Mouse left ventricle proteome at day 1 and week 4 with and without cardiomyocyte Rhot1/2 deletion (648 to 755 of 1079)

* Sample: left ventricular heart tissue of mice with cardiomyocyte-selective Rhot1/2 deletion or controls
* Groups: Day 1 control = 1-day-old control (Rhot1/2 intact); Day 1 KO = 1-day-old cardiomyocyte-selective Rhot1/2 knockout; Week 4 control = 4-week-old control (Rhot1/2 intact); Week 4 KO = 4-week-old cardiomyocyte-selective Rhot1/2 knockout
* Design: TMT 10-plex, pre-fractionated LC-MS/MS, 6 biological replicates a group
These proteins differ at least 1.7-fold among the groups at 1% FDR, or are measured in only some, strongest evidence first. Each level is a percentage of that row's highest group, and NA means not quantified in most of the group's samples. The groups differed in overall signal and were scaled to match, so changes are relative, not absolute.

{"Symbol": "Bckdha", "Description": "2-oxoisovalerate dehydrogenase subunit alpha, mitochondrial", "Day 1 control": 50, "Day 1 KO": 49, "Week 4 control": 100, "Week 4 KO": 94}
{"Symbol": "Stbd1", "Description": "Starch-binding domain-containing protein 1", "Day 1 control": 100, "Day 1 KO": 92, "Week 4 control": 41, "Week 4 KO": 45}
{"Symbol": "Mrpl14", "Description": "Large ribosomal subunit protein uL14m", "Day 1 control": 61, "Day 1 KO": 44, "Week 4 control": 100, "Week 4 KO": 71}
{"Symbol": "Rad23b", "Description": "UV excision repair protein RAD23 homolog B", "Day 1 control": 98, "Day 1 KO": 100, "Week 4 control": 58, "Week 4 KO": 56}
{"Symbol": "Mrps27", "Description": "Small ribosomal subunit protein mS27", "Day 1 control": 55, "Day 1 KO": 56, "Week 4 control": 64, "Week 4 KO": 100}
{"Symbol": "P4ha2", "Description": "Prolyl 4-hydroxylase subunit alpha-2", "Day 1 control": 92, "Day 1 KO": 100, "Week 4 control": 36, "Week 4 KO": 39}
{"Symbol": "Tubb5", "Description": "Tubulin beta-5 chain", "Day 1 control": 100, "Day 1 KO": 98, "Week 4 control": 30, "Week 4 KO": 29}
{"Symbol": "Dcps", "Description": "m7GpppX diphosphatase", "Day 1 control": 100, "Day 1 KO": 96, "Week 4 control": 55, "Week 4 KO": 51}
{"Symbol": "Lrpprc", "Description": "Leucine-rich PPR motif-containing protein, mitochondrial", "Day 1 control": 51, "Day 1 KO": 55, "Week 4 control": 76, "Week 4 KO": 100}
{"Symbol": "Tardbp", "Description": "TAR DNA-binding protein 43", "Day 1 control": 100, "Day 1 KO": 97, "Week 4 control": 49, "Week 4 KO": 46}
{"Symbol": "Hmgn2", "Description": "Non-histone chromosomal protein HMG-17", "Day 1 control": 100, "Day 1 KO": 95, "Week 4 control": 49, "Week 4 KO": 45}
{"Symbol": "Hnrnpk", "Description": "Heterogeneous nuclear ribonucleoprotein K", "Day 1 control": 97, "Day 1 KO": 100, "Week 4 control": 42, "Week 4 KO": 41}
{"Symbol": "Apoa1", "Description": "Apolipoprotein A-I", "Day 1 control": 40, "Day 1 KO": 44, "Week 4 control": 100, "Week 4 KO": 79}
{"Symbol": "Ddx5", "Description": "Probable ATP-dependent RNA helicase DDX5", "Day 1 control": 100, "Day 1 KO": 96, "Week 4 control": 48, "Week 4 KO": 49}
{"Symbol": "Naxd", "Description": "ATP-dependent (S)-NAD(P)H-hydrate dehydratase", "Day 1 control": 57, "Day 1 KO": 55, "Week 4 control": 100, "Week 4 KO": 95}
{"Symbol": "Aifm1", "Description": "Apoptosis-inducing factor 1, mitochondrial", "Day 1 control": 54, "Day 1 KO": 54, "Week 4 control": 100, "Week 4 KO": 100}
{"Symbol": "Kgd4", "Description": "Alpha-ketoglutarate dehydrogenase component 4", "Day 1 control": 52, "Day 1 KO": 52, "Week 4 control": 100, "Week 4 KO": 93}
{"Symbol": "Hopx", "Description": "Homeodomain-only protein", "Day 1 control": 100, "Day 1 KO": 91, "Week 4 control": 52, "Week 4 KO": 58}
{"Symbol": "Sae1", "Description": "SUMO-activating enzyme subunit 1", "Day 1 control": 99, "Day 1 KO": 100, "Week 4 control": 50, "Week 4 KO": 49}
{"Symbol": "Fbxo40", "Description": "F-box only protein 40", "Day 1 control": 48, "Day 1 KO": 61, "Week 4 control": 100, "Week 4 KO": 100}
{"Symbol": "Hmgn5", "Description": "High mobility group nucleosome-binding domain-containing protein 5", "Day 1 control": 100, "Day 1 KO": 90, "Week 4 control": 47, "Week 4 KO": 49}
{"Symbol": "Gpx4", "Description": "Phospholipid hydroperoxide glutathione peroxidase GPX4", "Day 1 control": 51, "Day 1 KO": 51, "Week 4 control": 85, "Week 4 KO": 100}
{"Symbol": "Pnn", "Description": "Pinin", "Day 1 control": 98, "Day 1 KO": 100, "Week 4 control": 58, "Week 4 KO": 55}
{"Symbol": "Snrpd3", "Description": "Small nuclear ribonucleoprotein Sm D3", "Day 1 control": 99, "Day 1 KO": 100, "Week 4 control": 55, "Week 4 KO": 54}
{"Symbol": "Gfer", "Description": "FAD-linked sulfhydryl oxidase ALR", "Day 1 control": 50, "Day 1 KO": 55, "Week 4 control": 95, "Week 4 KO": 100}
{"Symbol": "Fabp4", "Description": "Fatty acid-binding protein, adipocyte", "Day 1 control": 43, "Day 1 KO": 43, "Week 4 control": 100, "Week 4 KO": 85}
{"Symbol": "Slc30a9", "Description": "Proton-coupled zinc antiporter SLC30A9, mitochondrial", "Day 1 control": 51, "Day 1 KO": 50, "Week 4 control": 97, "Week 4 KO": 100}
{"Symbol": "Hnrnpu", "Description": "Heterogeneous nuclear ribonucleoprotein U", "Day 1 control": 100, "Day 1 KO": 97, "Week 4 control": 56, "Week 4 KO": 56}
{"Symbol": "Eif3f", "Description": "Eukaryotic translation initiation factor 3 subunit F", "Day 1 control": 97, "Day 1 KO": 100, "Week 4 control": 43, "Week 4 KO": 41}
{"Symbol": "Col6a1", "Description": "Collagen alpha-1(VI) chain", "Day 1 control": 41, "Day 1 KO": 48, "Week 4 control": 99, "Week 4 KO": 100}
{"Symbol": "Celf1", "Description": "CUGBP Elav-like family member 1", "Day 1 control": 100, "Day 1 KO": 98, "Week 4 control": 50, "Week 4 KO": 48}
{"Symbol": "Ckm", "Description": "Creatine kinase M-type", "Day 1 control": 58, "Day 1 KO": 52, "Week 4 control": 100, "Week 4 KO": 98}
{"Symbol": "Fbl", "Description": "rRNA 2'-O-methyltransferase fibrillarin", "Day 1 control": 98, "Day 1 KO": 100, "Week 4 control": 51, "Week 4 KO": 55}
{"Symbol": "Coro1c", "Description": "Coronin-1C", "Day 1 control": 94, "Day 1 KO": 100, "Week 4 control": 52, "Week 4 KO": 53}
{"Symbol": "Aqr", "Description": "RNA helicase aquarius", "Day 1 control": 100, "Day 1 KO": 99, "Week 4 control": 41, "Week 4 KO": 42}
{"Symbol": "Marcks", "Description": "Myristoylated alanine-rich C-kinase substrate", "Day 1 control": 93, "Day 1 KO": 100, "Week 4 control": 54, "Week 4 KO": 53}
{"Symbol": "Kyat1", "Description": "Kynurenine--oxoglutarate transaminase 1", "Day 1 control": 44, "Day 1 KO": 45, "Week 4 control": 100, "Week 4 KO": 89}
{"Symbol": "Trmt10c", "Description": "tRNA methyltransferase 10 homolog C", "Day 1 control": 55, "Day 1 KO": 53, "Week 4 control": 100, "Week 4 KO": 99}
{"Symbol": "Sf3a3", "Description": "Splicing factor 3A subunit 3", "Day 1 control": 100, "Day 1 KO": 96, "Week 4 control": 50, "Week 4 KO": 51}
{"Symbol": "Mdh1", "Description": "Malate dehydrogenase, cytoplasmic", "Day 1 control": 47, "Day 1 KO": 45, "Week 4 control": 100, "Week 4 KO": 84}
{"Symbol": "Snrpf", "Description": "Small nuclear ribonucleoprotein F", "Day 1 control": 100, "Day 1 KO": 92, "Week 4 control": 50, "Week 4 KO": 50}
{"Symbol": "Mrps11", "Description": "Small ribosomal subunit protein uS11m", "Day 1 control": 51, "Day 1 KO": 53, "Week 4 control": 64, "Week 4 KO": 100}
{"Symbol": "Lactb", "Description": "Serine beta-lactamase-like protein LACTB, mitochondrial", "Day 1 control": 48, "Day 1 KO": 48, "Week 4 control": 100, "Week 4 KO": 91}
{"Symbol": "Snrpa1", "Description": "U2 small nuclear ribonucleoprotein A'", "Day 1 control": 100, "Day 1 KO": 96, "Week 4 control": 49, "Week 4 KO": 50}
{"Symbol": "Shmt1", "Description": "Serine hydroxymethyltransferase, cytosolic", "Day 1 control": 89, "Day 1 KO": 100, "Week 4 control": 47, "Week 4 KO": 68}
{"Symbol": "Ccdc90b", "Description": "Coiled-coil domain-containing protein 90B, mitochondrial", "Day 1 control": 56, "Day 1 KO": 56, "Week 4 control": 95, "Week 4 KO": 100}
{"Symbol": "Casp8ap2", "Description": "CASP8-associated protein 2", "Day 1 control": 39, "Day 1 KO": 43, "Week 4 control": 99, "Week 4 KO": 100}
{"Symbol": "Mecr", "Description": "Enoyl-[acyl-carrier-protein] reductase, mitochondrial", "Day 1 control": 54, "Day 1 KO": 55, "Week 4 control": 100, "Week 4 KO": 96}
{"Symbol": "Hnrnpc", "Description": "Heterogeneous nuclear ribonucleoproteins C1/C2", "Day 1 control": 100, "Day 1 KO": 99, "Week 4 control": 52, "Week 4 KO": 50}
{"Symbol": "Mrpl13", "Description": "Large ribosomal subunit protein uL13m", "Day 1 control": 50, "Day 1 KO": 45, "Week 4 control": 100, "Week 4 KO": 85}
{"Symbol": "Thrap3", "Description": "Thyroid hormone receptor-associated protein 3", "Day 1 control": 96, "Day 1 KO": 100, "Week 4 control": 52, "Week 4 KO": 52}
{"Symbol": "Prkar2a", "Description": "cAMP-dependent protein kinase type II-alpha regulatory subunit", "Day 1 control": 58, "Day 1 KO": 57, "Week 4 control": 98, "Week 4 KO": 100}
{"Symbol": "Ctnnb1", "Description": "Catenin beta-1", "Day 1 control": 100, "Day 1 KO": 100, "Week 4 control": 57, "Week 4 KO": 58}
{"Symbol": "Arhgef2", "Description": "Rho guanine nucleotide exchange factor 2", "Day 1 control": 93, "Day 1 KO": 100, "Week 4 control": 48, "Week 4 KO": 52}
{"Symbol": "H1-0", "Description": "Histone H1.0", "Day 1 control": 51, "Day 1 KO": 51, "Week 4 control": 100, "Week 4 KO": 91}
{"Symbol": "Adhfe1", "Description": "Hydroxyacid-oxoacid transhydrogenase, mitochondrial", "Day 1 control": 42, "Day 1 KO": 44, "Week 4 control": 100, "Week 4 KO": 98}
{"Symbol": "Paf1", "Description": "RNA polymerase II-associated factor 1 homolog", "Day 1 control": 97, "Day 1 KO": 100, "Week 4 control": 45, "Week 4 KO": 41}
{"Symbol": "Cct4", "Description": "T-complex protein 1 subunit delta", "Day 1 control": 96, "Day 1 KO": 100, "Week 4 control": 57, "Week 4 KO": 59}
{"Symbol": "Pafah1b2", "Description": "Platelet-activating factor acetylhydrolase IB subunit alpha2", "Day 1 control": 100, "Day 1 KO": 99, "Week 4 control": 58, "Week 4 KO": 61}
{"Symbol": "Macroh2a2", "Description": "Core histone macro-H2A.2", "Day 1 control": 98, "Day 1 KO": 100, "Week 4 control": 58, "Week 4 KO": 53}
{"Symbol": "Cnbp", "Description": "CCHC-type zinc finger nucleic acid binding protein", "Day 1 control": 100, "Day 1 KO": 98, "Week 4 control": 37, "Week 4 KO": 30}
{"Symbol": "Cct8", "Description": "T-complex protein 1 subunit theta", "Day 1 control": 98, "Day 1 KO": 100, "Week 4 control": 55, "Week 4 KO": 57}
{"Symbol": "Dlgap4", "Description": "Disks large-associated protein 4", "Day 1 control": 100, "Day 1 KO": 96, "Week 4 control": 42, "Week 4 KO": 55}
{"Symbol": "Rpl32", "Description": "Large ribosomal subunit protein eL32", "Day 1 control": 96, "Day 1 KO": 100, "Week 4 control": 57, "Week 4 KO": 57}
{"Symbol": "Enah", "Description": "Protein enabled homolog", "Day 1 control": 100, "Day 1 KO": 100, "Week 4 control": 51, "Week 4 KO": 52}
{"Symbol": "Pdcl3", "Description": "Phosducin-like protein 3", "Day 1 control": 100, "Day 1 KO": 100, "Week 4 control": 50, "Week 4 KO": 52}
{"Symbol": "Ipo9", "Description": "Importin-9", "Day 1 control": 100, "Day 1 KO": 98, "Week 4 control": 55, "Week 4 KO": 56}
{"Symbol": "Cdc5l", "Description": "Cell division cycle 5-like protein", "Day 1 control": 100, "Day 1 KO": 100, "Week 4 control": 51, "Week 4 KO": 53}
{"Symbol": "Mbnl2", "Description": "Muscleblind-like protein 2", "Day 1 control": 99, "Day 1 KO": 100, "Week 4 control": 47, "Week 4 KO": 48}
{"Symbol": "Samm50", "Description": "Sorting and assembly machinery component 50 homolog", "Day 1 control": 50, "Day 1 KO": 53, "Week 4 control": 100, "Week 4 KO": 100}
{"Symbol": "Fundc2", "Description": "FUN14 domain-containing protein 2", "Day 1 control": 54, "Day 1 KO": 54, "Week 4 control": 100, "Week 4 KO": 100}
{"Symbol": "Nqo2", "Description": "Ribosyldihydronicotinamide dehydrogenase [quinone]", "Day 1 control": 54, "Day 1 KO": 53, "Week 4 control": 93, "Week 4 KO": 100}
{"Symbol": "Mterf2", "Description": "Transcription termination factor 2, mitochondrial", "Day 1 control": 47, "Day 1 KO": 51, "Week 4 control": 100, "Week 4 KO": 97}
{"Symbol": "Uqcc1", "Description": "Ubiquinol-cytochrome c reductase complex assembly factor 1", "Day 1 control": 50, "Day 1 KO": 48, "Week 4 control": 70, "Week 4 KO": 100}
{"Symbol": "Rpl31", "Description": "Large ribosomal subunit protein eL31", "Day 1 control": 94, "Day 1 KO": 100, "Week 4 control": 56, "Week 4 KO": 57}
{"Symbol": "Ckap4", "Description": "Cytoskeleton-associated protein 4", "Day 1 control": 90, "Day 1 KO": 100, "Week 4 control": 54, "Week 4 KO": 57}
{"Symbol": "Ldha", "Description": "L-lactate dehydrogenase A chain", "Day 1 control": 100, "Day 1 KO": 91, "Week 4 control": 56, "Week 4 KO": 50}
{"Symbol": "Nherf2", "Description": "Na(+)/H(+) exchange regulatory cofactor NHE-RF2", "Day 1 control": 53, "Day 1 KO": 54, "Week 4 control": 100, "Week 4 KO": 96}
{"Symbol": "Adprhl1", "Description": "Inactive ADP-ribosyltransferase ARH2", "Day 1 control": 51, "Day 1 KO": 50, "Week 4 control": 91, "Week 4 KO": 100}
{"Symbol": "Fdps", "Description": "Farnesyl pyrophosphate synthase", "Day 1 control": 100, "Day 1 KO": 86, "Week 4 control": 49, "Week 4 KO": 52}
{"Symbol": "Hbz", "Description": "Hemoglobin subunit zeta", "Day 1 control": 100, "Day 1 KO": 96, "Week 4 control": 34, "Week 4 KO": 38}
{"Symbol": "Rpl15", "Description": "Large ribosomal subunit protein eL15", "Day 1 control": 100, "Day 1 KO": 96, "Week 4 control": 52, "Week 4 KO": 54}
{"Symbol": "Smap", "Description": "Small acidic protein", "Day 1 control": 96, "Day 1 KO": 100, "Week 4 control": 60, "Week 4 KO": 48}
{"Symbol": "Hsp90b1", "Description": "Endoplasmin", "Day 1 control": 98, "Day 1 KO": 100, "Week 4 control": 57, "Week 4 KO": 60}
{"Symbol": "Uqcc2", "Description": "Ubiquinol-cytochrome c reductase complex assembly factor 2", "Day 1 control": 41, "Day 1 KO": 44, "Week 4 control": 88, "Week 4 KO": 100}
{"Symbol": "Endog", "Description": "Endonuclease G, mitochondrial", "Day 1 control": 47, "Day 1 KO": 54, "Week 4 control": 100, "Week 4 KO": 86}
{"Symbol": "Ckb", "Description": "Creatine kinase B-type", "Day 1 control": 100, "Day 1 KO": 94, "Week 4 control": 51, "Week 4 KO": 72}
{"Symbol": "Plg", "Description": "Plasminogen", "Day 1 control": 51, "Day 1 KO": 52, "Week 4 control": 100, "Week 4 KO": 88}
{"Symbol": "Uchl1", "Description": "Ubiquitin carboxyl-terminal hydrolase isozyme L1", "Day 1 control": 100, "Day 1 KO": 98, "Week 4 control": 51, "Week 4 KO": 58}
{"Symbol": "Stk10", "Description": "Serine/threonine-protein kinase 10", "Day 1 control": 100, "Day 1 KO": 89, "Week 4 control": 44, "Week 4 KO": 43}
{"Symbol": "Mrps15", "Description": "Small ribosomal subunit protein uS15m", "Day 1 control": 52, "Day 1 KO": 54, "Week 4 control": 61, "Week 4 KO": 100}
{"Symbol": "Plxnb2", "Description": "Plexin-B2", "Day 1 control": 99, "Day 1 KO": 100, "Week 4 control": 55, "Week 4 KO": 61}
{"Symbol": "Alyref/Alyref2", "Description": "THO complex subunit 4", "Day 1 control": 100, "Day 1 KO": 100, "Week 4 control": 56, "Week 4 KO": 54}
{"Symbol": "Rps17", "Description": "Small ribosomal subunit protein eS17", "Day 1 control": 95, "Day 1 KO": 100, "Week 4 control": 57, "Week 4 KO": 56}
{"Symbol": "Mrps6", "Description": "Small ribosomal subunit protein bS6m", "Day 1 control": 53, "Day 1 KO": 55, "Week 4 control": 63, "Week 4 KO": 100}
{"Symbol": "Ranbp2", "Description": "E3 SUMO-protein ligase RanBP2", "Day 1 control": 98, "Day 1 KO": 100, "Week 4 control": 54, "Week 4 KO": 55}
{"Symbol": "Lnpk", "Description": "Endoplasmic reticulum junction formation protein lunapark", "Day 1 control": 52, "Day 1 KO": 54, "Week 4 control": 99, "Week 4 KO": 100}
{"Symbol": "Osbpl8", "Description": "Oxysterol-binding protein-related protein 8", "Day 1 control": 88, "Day 1 KO": 100, "Week 4 control": 41, "Week 4 KO": 46}
{"Symbol": "Acox1", "Description": "Peroxisomal acyl-coenzyme A oxidase 1", "Day 1 control": 42, "Day 1 KO": 41, "Week 4 control": 100, "Week 4 KO": 93}
{"Symbol": "Ddx17", "Description": "Probable ATP-dependent RNA helicase DDX17", "Day 1 control": 100, "Day 1 KO": 95, "Week 4 control": 56, "Week 4 KO": 54}
{"Symbol": "Tbrg4", "Description": "FAST kinase domain-containing protein 4", "Day 1 control": 56, "Day 1 KO": 57, "Week 4 control": 89, "Week 4 KO": 100}
{"Symbol": "Golga2", "Description": "Golgin subfamily A member 2", "Day 1 control": 99, "Day 1 KO": 100, "Week 4 control": 57, "Week 4 KO": 63}
{"Symbol": "Sub1", "Description": "Activated RNA polymerase II transcriptional coactivator p15", "Day 1 control": 100, "Day 1 KO": 99, "Week 4 control": 52, "Week 4 KO": 48}
{"Symbol": "G3bp2", "Description": "Ras GTPase-activating protein-binding protein 2", "Day 1 control": 100, "Day 1 KO": 100, "Week 4 control": 58, "Week 4 KO": 57}
{"Symbol": "Prpf40a", "Description": "Pre-mRNA-processing factor 40 homolog A", "Day 1 control": 100, "Day 1 KO": 99, "Week 4 control": 52, "Week 4 KO": 53}
{"Symbol": "Zmpste24", "Description": "CAAX prenyl protease 1 homolog", "Day 1 control": 50, "Day 1 KO": 53, "Week 4 control": 98, "Week 4 KO": 100}
{"Symbol": "Pyurf", "Description": "Protein preY, mitochondrial", "Day 1 control": 56, "Day 1 KO": 50, "Week 4 control": 95, "Week 4 KO": 100}
{"Symbol": "Sncg", "Description": "Gamma-synuclein", "Day 1 control": 26, "Day 1 KO": 26, "Week 4 control": 79, "Week 4 KO": 100}